# Phosphorylation sites in human foreskin fibroblasts during 24 hours of monkeypox virus infection (1 to 219 of 1539)

Primary human foreskin fibroblasts (HFF-1) were infected with a clinical isolate of monkeypox virus at a multiplicity of 3, or mock-infected, and harvested at 0, 6, 12 and 24 hours. Phosphopeptides were enriched on titanium dioxide and quantified by label-free mass spectrometry. Monkeypox virus is an orthopoxvirus, a large DNA virus that replicates in the cytoplasm and reshapes host signalling, translation and the cytoskeleton. Each infected time point has its own time-matched mock control.

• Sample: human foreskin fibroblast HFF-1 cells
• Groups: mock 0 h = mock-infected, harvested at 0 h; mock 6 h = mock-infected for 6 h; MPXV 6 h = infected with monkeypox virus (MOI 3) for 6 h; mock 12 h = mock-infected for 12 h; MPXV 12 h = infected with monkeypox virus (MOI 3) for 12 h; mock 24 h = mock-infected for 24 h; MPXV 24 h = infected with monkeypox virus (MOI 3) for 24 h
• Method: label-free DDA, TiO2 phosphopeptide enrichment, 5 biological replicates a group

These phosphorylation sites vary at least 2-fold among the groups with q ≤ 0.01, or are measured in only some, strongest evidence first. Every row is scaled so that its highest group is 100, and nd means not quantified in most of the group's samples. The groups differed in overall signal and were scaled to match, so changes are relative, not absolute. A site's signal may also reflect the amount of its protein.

symbol	site	accession	description	mock 0 h	mock 6 h	MPXV 6 h	mock 12 h	MPXV 12 h	mock 24 h	MPXV 24 h
RPS2	T285	P15880	Small ribosomal subunit protein uS5	<1	<1	12	<1	65	<1	100
RPS2	S281	P15880	Small ribosomal subunit protein uS5	<1	<1	29	<1	100	<1	97
SEC22B	S137	O75396	Vesicle-trafficking protein SEC22b	9	10	73	6	100	5	35
PAFAH1B2	S2	P68402	Platelet-activating factor acetylhydrolase IB subunit alpha2	5	5	5	6	16	7	100
TCP1	S544	P17987	T-complex protein 1 subunit alpha	7	7	10	7	30	9	100
RABL6	S596 and/or T599	Q3YEC7	Rab-like protein 6	100	98	72	37	7	9	4
AHNAK	S135	Q09666	Neuroblast differentiation-associated protein AHNAK	24	22	96	15	100	9	77
SRRM1	S626 and/or S628	Q8IYB3	Serine/arginine repetitive matrix protein 1	<1	17	2	1	22	46	100
NES	S702	P48681	Nestin	16	12	29	11	38	9	100
SPECC1L	S887	Q69YQ0	Cytospin-A	19	13	84	9	100	11	41
NUP188	S1717	Q5SRE5	Nucleoporin NUP188	10	16	28	14	54	13	100
NUP188	S1709	Q5SRE5	Nucleoporin NUP188	14	12	24	13	47	10	100
NES	S548	P48681	Nestin	13	10	22	10	46	10	100
CALD1	S724	Q05682	Caldesmon	11	69	41	68	19	100	25
PFKFB3	S461	Q16875	6-phosphofructo-2-kinase/fructose-2,6-bisphosphatase 3	25	19	93	12	100	12	59
PPP1R7	S12	Q15435	Protein phosphatase 1 regulatory subunit 7	nd	nd	nd	nd	21	6	100
DYNC1LI1	T513	Q9Y6G9	Cytoplasmic dynein 1 light intermediate chain 1	15	14	24	12	37	9	100
RPS2	T292	P15880	Small ribosomal subunit protein uS5	<1	<1	2	nd	100	nd	97
DYNC1LI1	S516	Q9Y6G9	Cytoplasmic dynein 1 light intermediate chain 1	25	23	43	19	49	15	100
VIM	S299	P08670	Vimentin	11	9	14	10	29	9	100
MYLK	S1773	Q15746	Myosin light chain kinase, smooth muscle	26	26	86	19	100	16	90
PFKFB3	S467	Q16875	6-phosphofructo-2-kinase/fructose-2,6-bisphosphatase 3	27	20	84	13	100	14	64
CALD1	T730	Q05682	Caldesmon	15	71	37	72	21	100	28
NES	S945	P48681	Nestin	nd	8	18	nd	24	nd	100
SRP68	S16	Q9UHB9	Signal recognition particle subunit SRP68	nd	nd	6	6	nd	nd	100
LMO7	S751	Q8WWI1	LIM domain only protein 7	19	16	87	14	100	13	50
TCP1	S551	P17987	T-complex protein 1 subunit alpha	nd	4	9	nd	36	4	100
CAVIN1	S300	Q6NZI2	Caveolae-associated protein 1	24	18	100	17	84	11	20
TBX3	S432	O15119	T-box transcription factor TBX3	87	89	69	100	75	71	12
RRBP1	S615	Q9P2E9	Ribosome-binding protein 1	13	33	29	37	28	47	100
MAPK14	Y182	Q16539	Mitogen-activated protein kinase 14	15	17	26	13	51	14	100
MAPK14	T180	Q16539	Mitogen-activated protein kinase 14	15	17	26	13	52	14	100
TNS1	T813	Q9HBL0	Tensin-1	100	100	58	92	33	60	15
MAP1B	S541	P46821	Microtubule-associated protein 1B	47	79	26	100	24	72	8
TMPO	S159	P42166	Lamina-associated polypeptide 2, isoform alpha	55	92	46	90	23	100	8
HSPB6	S16	O14558	Heat shock protein beta-6	19	16	100	16	90	12	35
TOP2A	S1106	P11388	DNA topoisomerase 2-alpha	15	37	36	46	57	49	100
TPX2	S121 and/or S125	Q9ULW0	Targeting protein for Xklp2	14	90	60	80	34	100	27
AHNAK	S5735	Q09666	Neuroblast differentiation-associated protein AHNAK	52	79	15	100	22	89	28
PALLD	S1101	Q8WX93	Palladin	89	8	54	13	100	96	6
MTMR6	S589	Q9Y217	Phosphatidylinositol-3,5-bisphosphate 3-phosphatase MTMR6	nd	18	13	21	30	21	100
TOP2A	S1247	P11388	DNA topoisomerase 2-alpha	11	23	23	30	26	34	100
CLASP1	S646	Q7Z460	CLIP-associating protein 1	30	30	83	24	100	20	56
ATF2	T71	P15336	Cyclic AMP-dependent transcription factor ATF-2	17	40	69	34	72	41	100
COPA	S173	P53621	Coatomer subunit alpha	26	19	25	22	44	20	100
SPECC1L	S220	Q69YQ0	Cytospin-A	nd	7	nd	nd	nd	nd	100
UTP14A	S29	Q9BVJ6	U3 small nucleolar RNA-associated protein 14 homolog A	91	100	76	61	nd	44	4
ATF2	T69	P15336	Cyclic AMP-dependent transcription factor ATF-2	17	40	59	34	72	41	100
CRTC3	S329	Q6UUV7	CREB-regulated transcription coactivator 3	91	81	22	84	25	100	26
SHROOM3	S816	Q8TF72	Protein Shroom3	41	66	98	36	100	15	61
PHF2	S1056	O75151	Lysine-specific demethylase PHF2	4	10	38	4	100	nd	72
RAI14	S318	Q9P0K7	Ankycorbin	36	85	100	69	58	79	21
ABCF1	T108	Q8NE71	ATP-binding cassette sub-family F member 1	100	95	50	36	12	15	6
API5	S464	Q9BZZ5	Apoptosis inhibitor 5	3	44	23	11	43	57	100
TBC1D9B	S435	Q66K14	TBC1 domain family member 9B	28	27	85	20	100	19	63
TBX2	S705 and/or S710	Q13207	T-box transcription factor TBX2	100	68	53	89	72	44	14
MAPK14	S2	Q16539	Mitogen-activated protein kinase 14	nd	nd	nd	nd	35	9	100
SRSF3	S138 and/or S140	P84103	Serine/arginine-rich splicing factor 3	3	13	8	11	11	12	100
TBC1D9B	S411	Q66K14	TBC1 domain family member 9B	25	26	85	18	100	17	56
RALY	S288	Q9UKM9	RNA-binding protein Raly	100	23	25	13	9	11	4
TNKS1BP1	S429	Q9C0C2	182 kDa tankyrase-1-binding protein	29	31	100	22	83	22	44
SRRM1	T872	Q8IYB3	Serine/arginine repetitive matrix protein 1	100	78	40	26	7	13	9
TNS1	S1411	Q9HBL0	Tensin-1	99	100	61	80	39	90	19
SCAMP3	S32	O14828	Secretory carrier-associated membrane protein 3	21	19	75	14	100	14	34
AHNAK	S5739	Q09666	Neuroblast differentiation-associated protein AHNAK	45	76	11	77	13	100	18
RPS6	T241	P62753	Small ribosomal subunit protein eS6	100	99	58	97	57	74	10
KPNA2	S62	P52292	Importin subunit alpha-1	20	65	58	80	51	100	73
C2orf49	S193	Q9BVC5	Ashwin	39	36	100	21	53	10	87
PPP1R12A	S509	O14974	Protein phosphatase 1 regulatory subunit 12A	42	39	100	22	86	17	47
MARCKS	S101	P29966	Myristoylated alanine-rich C-kinase substrate	41	26	73	26	99	20	100
DNAH7	S2658	Q8WXX0	Dynein axonemal heavy chain 7	21	32	33	54	77	100	97
UTP14A	S31	Q9BVJ6	U3 small nucleolar RNA-associated protein 14 homolog A	91	100	76	61	nd	44	6
MAP3K3	S337	Q99759	Mitogen-activated protein kinase kinase kinase 3	37	41	99	30	84	18	100
SHROOM3	S819	Q8TF72	Protein Shroom3	51	69	100	47	98	18	62
SMC1A	S957	Q14683	Structural maintenance of chromosomes protein 1A	23	28	22	27	26	25	100
BCL9L	S118	Q86UU0	B-cell CLL/lymphoma 9-like protein	30	27	100	22	86	20	57
RAD23B	S166	P54727	UV excision repair protein RAD23 homolog B	14	18	29	16	34	nd	100
MKI67	S308	P46013	Proliferation marker protein Ki-67	22	41	51	57	53	58	100
SH3PXD2A	S1016	Q5TCZ1	SH3 and PX domain-containing protein 2A	32	25	59	22	100	21	43
PPP1R12A	S507	O14974	Protein phosphatase 1 regulatory subunit 12A	38	37	90	26	78	15	100
MAP1B	S828	P46821	Microtubule-associated protein 1B	100	75	43	42	15	17	11
VPS35	S7	Q96QK1	Vacuolar protein sorting-associated protein 35	22	24	31	28	43	22	100
JUNB	T255	P17275	Transcription factor JunB	66	50	88	41	99	25	100
NAB2	S159	Q15742	NGFI-A-binding protein 2	100	26	79	36	19	8	nd
GIT2	S514	Q14161	ARF GTPase-activating protein GIT2	71	76	46	100	42	89	24
NES	S746	P48681	Nestin	10	nd	29	nd	34	nd	100
GIT2	S510	Q14161	ARF GTPase-activating protein GIT2	71	76	46	100	47	89	24
MCM3	S668	P25205	DNA replication licensing factor MCM3	100	60	66	31	27	25	10
WDR13	S113	Q9H1Z4	WD repeat-containing protein 13	95	77	22	90	41	79	100
CTNND1	S349	O60716	Catenin delta-1	100	87	42	41	16	39	6
PXN	S258	P49023	Paxillin	73	75	48	75	47	100	20
DYNC1I2	S101	Q13409	Cytoplasmic dynein 1 intermediate chain 2	8	nd	8	nd	nd	nd	100
VPS4A	S97	Q9UN37	Vacuolar protein sorting-associated protein 4A	100	70	64	30	24	27	8
EPS8	S685	Q12929	Epidermal growth factor receptor kinase substrate 8	30	27	100	23	78	19	22
ARHGAP35	S589	Q9NRY4	Rho GTPase-activating protein 35	19	nd	100	nd	99	nd	98
RAPH1	S17	Q70E73	Ras-associated and pleckstrin homology domains-containing protein 1	78	100	83	68	37	36	13
TBX2	S379	Q13207	T-box transcription factor TBX2	100	100	71	87	72	56	22
RPS3A	S263	P61247	Small ribosomal subunit protein eS1	nd	nd	8	nd	18	nd	100
PXN	S261	P49023	Paxillin	75	93	54	88	51	100	21
CSTF3	S691	Q12996	Cleavage stimulation factor subunit 3	5	53	12	4	45	86	100
KANK2	S540	Q63ZY3	KN motif and ankyrin repeat domain-containing protein 2	24	31	100	23	76	16	44
RBM34	S14	P42696	RNA-binding protein 34	45	48	99	38	97	31	100
VPS4A	S95	Q9UN37	Vacuolar protein sorting-associated protein 4A	100	68	73	43	24	28	9
ARHGEF40	S419	Q8TER5	Rho guanine nucleotide exchange factor 40	27	20	55	25	100	14	89
DSP	S1127	P15924	Desmoplakin	32	31	64	31	81	30	100
PDLIM5	S313	Q96HC4	PDZ and LIM domain protein 5	29	44	37	48	46	51	100
ZFAND5	S48	O76080	AN1-type zinc finger protein 5	89	75	100	56	59	33	19
RUNX1	T14	Q01196	Runt-related transcription factor 1	100	89	80	68	77	66	23
LMNA	S22	P02545	Prelamin-A/C	28	87	67	85	46	100	63
HBS1L	S67	Q9Y450	HBS1-like protein	20	25	35	27	63	32	100
CBX5	S92	P45973	Chromobox protein homolog 5	nd	64	nd	70	28	100	31
OXSR1	S427	O95747	Serine/threonine-protein kinase OSR1	39	25	48	41	100	41	nd
ARHGEF40	S401	Q8TER5	Rho guanine nucleotide exchange factor 40	13	22	35	13	66	10	100
SRRM2	S910	Q9UQ35	Serine/arginine repetitive matrix protein 2	6	7	8	4	5	100	3
FUNDC2	S151	Q9BWH2	FUN14 domain-containing protein 2	100	71	86	43	60	32	21
NRG1	S435	Q02297	Pro-neuregulin-1, membrane-bound isoform	31	39	64	20	100	25	nd
TJP1	S131	Q07157	Tight junction protein 1	100	12	4	nd	nd	nd	nd
EEF2	T57 and/or T59	P13639	Elongation factor 2	88	13	12	18	86	nd	100
CEP170	S1165	Q5SW79	Centrosomal protein of 170 kDa	79	94	92	38	40	18	100
LMO7	S1493	Q8WWI1	LIM domain only protein 7	40	35	89	31	100	23	81
MKI67	S538 and/or T543	P46013	Proliferation marker protein Ki-67	24	86	39	85	39	100	40
HP1BP3	S446	Q5SSJ5	Heterochromatin protein 1-binding protein 3	100	84	96	82	22	80	8
SRRM2	S440	Q9UQ35	Serine/arginine repetitive matrix protein 2	100	83	80	47	36	32	11
HMGA1	S9	P17096	High mobility group protein HMG-I/HMG-Y	nd	nd	18	29	48	27	100
MRC2	S1453	Q9UBG0	C-type mannose receptor 2	35	28	100	17	98	19	75
TMPO	S67	P42166	Lamina-associated polypeptide 2, isoform alpha	100	30	53	22	9	11	14
TJP1	S125	Q07157	Tight junction protein 1	100	12	8	3	nd	4	2
ARHGAP1	S51	Q07960	Rho GTPase-activating protein 1	36	30	37	30	52	24	100
ANLN	S561	Q9NQW6	Anillin	15	nd	75	78	nd	100	38
SASH1	S507	O94885	SAM and SH3 domain-containing protein 1	92	77	44	89	42	100	21
SET/SETSIP	S161	Q01105	Protein SET	nd	nd	nd	nd	10	nd	100
AKAP12	S651	Q02952	A-kinase anchor protein 12	96	96	86	100	17	17	9
UBAP2L	S439	Q14157	Ubiquitin-associated protein 2-like	22	86	61	100	50	79	47
SH3PXD2A	S1017	Q5TCZ1	SH3 and PX domain-containing protein 2A	30	26	56	21	100	28	45
TNS3	S1149	Q68CZ2	Tensin-3	100	86	64	94	41	73	17
OXTR	S366	P30559	Oxytocin receptor	89	100	78	87	57	92	22
MYLK	S1779	Q15746	Myosin light chain kinase, smooth muscle	33	32	62	32	68	27	100
HTATSF1	S624	O43719	17S U2 SnRNP complex component HTATSF1	98	100	96	80	52	55	21
HP1BP3	S442	Q5SSJ5	Heterochromatin protein 1-binding protein 3	100	88	92	76	23	68	9
SLAIN2	S391	Q9P270	SLAIN motif-containing protein 2	37	35	93	29	100	25	48
AKAP12	S483	Q02952	A-kinase anchor protein 12	nd	nd	nd	17	27	nd	100
TNS1	S806	Q9HBL0	Tensin-1	100	100	58	92	33	60	nd
PPP1R18	S368	Q6NYC8	Phostensin	31	27	36	20	45	19	100
SGTB	S297	Q96EQ0	Small glutamine-rich tetratricopeptide repeat-containing protein beta	38	46	87	33	94	26	100
TRIM28	S473	Q13263	Transcription intermediary factor 1-beta	42	34	45	25	57	28	100
PDAP1	S178	Q13442	28 kDa heat- and acid-stable phosphoprotein	32	27	49	nd	74	23	100
SRRM2	S435	Q9UQ35	Serine/arginine repetitive matrix protein 2	100	67	52	32	28	26	10
HP1BP3	S441	Q5SSJ5	Heterochromatin protein 1-binding protein 3	100	80	95	82	22	80	8
RIC1	S1017	Q4ADV7	Guanine nucleotide exchange factor subunit RIC1	48	52	100	23	63	24	81
RAPH1	S5	Q70E73	Ras-associated and pleckstrin homology domains-containing protein 1	78	100	83	68	37	36	14
HTATSF1	S616	O43719	17S U2 SnRNP complex component HTATSF1	98	100	96	80	51	53	21
SNIP1	S153	Q8TAD8	Smad nuclear-interacting protein 1	nd	7	nd	nd	nd	9	100
TAOK3	S324	Q9H2K8	Serine/threonine-protein kinase TAO3	32	24	48	22	45	22	100
MORC2	S739 and/or S743	Q9Y6X9	ATPase MORC2	36	25	69	21	100	23	41
STIM2	S518	Q9P246	Stromal interaction molecule 2	31	29	81	19	100	nd	71
MATR3	S598	P43243	Matrin-3	100	93	76	73	57	63	17
ARHGAP1	S50	Q07960	Rho GTPase-activating protein 1	28	27	25	19	39	20	100
ZYX	T270	Q15942	Zyxin	19	57	45	60	59	100	68
TBX2	S386	Q13207	T-box transcription factor TBX2	100	100	69	82	nd	56	22
VIM	S26	P08670	Vimentin	68	86	31	100	37	80	54
NRG1	S444	Q02297	Pro-neuregulin-1, membrane-bound isoform	31	38	75	20	100	25	nd
PDAP1	S176	Q13442	28 kDa heat- and acid-stable phosphoprotein	nd	15	30	18	55	21	100
TRA2B	S97	P62995	Transformer-2 protein homolog beta	nd	10	nd	10	5	8	100
TAB2	S450	Q9NYJ8	TGF-beta-activated kinase 1 and MAP3K7-binding protein 2	25	32	59	23	nd	23	100
SASH1	S510	O94885	SAM and SH3 domain-containing protein 1	99	83	31	86	40	100	24
PTPN14	T579	Q15678	Tyrosine-protein phosphatase non-receptor type 14	100	99	26	84	43	53	54
MAP4	S1151	P27816	Microtubule-associated protein 4	17	30	27	32	nd	nd	100
PXN	S340	P49023	Paxillin	87	89	66	99	42	100	30
UBE2V1	S146	Q13404	Ubiquitin-conjugating enzyme E2 variant 1	21	26	19	24	42	nd	100
DCP1A	S522	Q9NPI6	mRNA-decapping enzyme 1A	54	35	100	28	91	25	57
RAI14	S317	Q9P0K7	Ankycorbin	18	99	92	74	44	100	nd
LASP1	S146	Q14847	LIM and SH3 domain protein 1	20	22	100	26	52	25	32
MAPK1	Y187	P28482	Mitogen-activated protein kinase 1	68	63	100	30	8	13	3
ARFGEF2	S227	Q9Y6D5	Brefeldin A-inhibited guanine nucleotide-exchange protein 2	37	37	41	30	51	27	100
NAP1L4	S5	Q99733	Nucleosome assembly protein 1-like 4	21	100	68	67	46	53	38
WASHC2A/WASHC2C	S498	Q641Q2	WASH complex subunit 2A	nd	19	nd	19	21	22	100
FRMD6	S542	Q96NE9	FERM domain-containing protein 6	100	85	86	72	66	82	13
ATG16L1	S287	Q676U5	Autophagy-related protein 16-1	31	34	100	27	84	25	58
EIF4EBP1	S65	Q13541	Eukaryotic translation initiation factor 4E-binding protein 1	11	12	19	26	34	42	100
LIMCH1	S377	Q9UPQ0	LIM and calponin homology domains-containing protein 1	nd	nd	94	24	100	19	48
CCDC9	S376	Q9Y3X0	Coiled-coil domain-containing protein 9	61	100	21	97	35	86	88
COBLL1	S256	Q53SF7	Cordon-bleu protein-like 1	89	100	20	88	60	96	88
ARFGEF2	S218	Q9Y6D5	Brefeldin A-inhibited guanine nucleotide-exchange protein 2	40	38	28	20	47	21	100
RRBP1	S1277	Q9P2E9	Ribosome-binding protein 1	13	10	14	10	19	13	100
SLC7A11	S26	Q9UPY5	Cystine/glutamate transporter	40	30	100	20	nd	25	nd
KLC2	S608	Q9H0B6	Kinesin light chain 2	nd	nd	12	nd	25	nd	100
PDLIM5	S309	Q96HC4	PDZ and LIM domain protein 5	26	42	23	42	39	40	100
IGFBP5	S116	P24593	Insulin-like growth factor-binding protein 5	100	56	32	44	44	49	20
AGFG1	T177	P52594	Arf-GAP domain and FG repeat-containing protein 1	71	72	25	88	42	100	57
TMPO	S66	P42166	Lamina-associated polypeptide 2, isoform alpha	100	32	50	29	14	14	14
PNN	S96	Q9H307	Pinin	54	50	77	38	99	28	100
PARVA	S8	Q9NVD7	Alpha-parvin	24	37	28	51	53	36	100
DTL	S490	Q9NZJ0	Denticleless protein homolog	nd	19	51	nd	nd	17	100
MTRES1	S106	Q9P0P8	Mitochondrial transcription rescue factor 1	73	100	76	65	33	41	19
HDAC5	S498	Q9UQL6	Histone deacetylase 5	100	nd	nd	57	42	45	19
NCK1	S85	P16333	SH2/SH3 adapter protein NCK1	18	20	90	nd	100	nd	100
ACIN1	S240	Q9UKV3	Apoptotic chromatin condensation inducer in the nucleus	61	50	87	49	92	34	100
WASHC2A/WASHC2C	T287	Q641Q2	WASH complex subunit 2A	37	35	100	21	52	16	33
TPD52L2	S12	O43399	Tumor protein D54	27	61	49	75	59	62	100
EIF4G1	S1209	Q04637	Eukaryotic translation initiation factor 4 gamma 1	100	68	67	60	37	70	20
RUNX1	S21	Q01196	Runt-related transcription factor 1	100	89	80	68	77	66	23
CTNND1	S346	O60716	Catenin delta-1	100	69	31	41	13	22	8
LMNB1/LMNB2	S393	P20700	Lamin-B1	21	69	42	89	35	100	23
FTH1	S179	P02794	Ferritin heavy chain	14	96	18	11	65	100	72
PALLD	S893	Q8WX93	Palladin	57	39	100	36	99	33	86
SRPK2	S494	P78362	SRSF protein kinase 2	31	36	44	33	66	34	100
PALM2AKAP2	S624	Q9Y2D5	PALM2-AKAP2 fusion protein	39	36	52	41	66	35	100
RPS2	T276	P15880	Small ribosomal subunit protein uS5	nd	nd	12	nd	100	nd	61
JUNB	S259	P17275	Transcription factor JunB	40	33	64	28	75	26	100
NDRG1	S362	Q92597	Protein NDRG1	100	56	50	71	52	56	18
MAP1B	S544	P46821	Microtubule-associated protein 1B	44	83	18	100	23	72	nd
WASHC2A/WASHC2C	S284	Q641Q2	WASH complex subunit 2A	70	54	100	32	56	22	31
RAD23B	T155	P54727	UV excision repair protein RAD23 homolog B	35	27	34	33	50	29	100
AFDN	S1799	P55196	Afadin	25	32	58	36	66	nd	100
GPS1	S474	Q13098	COP9 signalosome complex subunit 1	32	27	29	32	50	26	100
LMOD1	S135	P29536	Leiomodin-1	96	86	100	79	57	83	24
TAGLN2	S163	P37802	Transgelin-2	18	nd	15	15	33	18	100
ADAMTSL1	T229 and/or T231	Q8N6G6	ADAMTS-like protein 1	8	8	100	9	27	8	12
MCM3	T674	P25205	DNA replication licensing factor MCM3	100	67	64	45	36	37	17

Several sites on ribosomal protein uS5 (RPS2) sit near baseline in all mock samples but rise strongly in infected cells from 12 hours, in line with the virus's takeover of host translation. The activating Y182 site of p38 MAPK (MAPK14) peaks at 24 hours of infection, as do several nestin and vimentin sites, whereas caldesmon sites that climb in mock cells over time stay low in infected ones.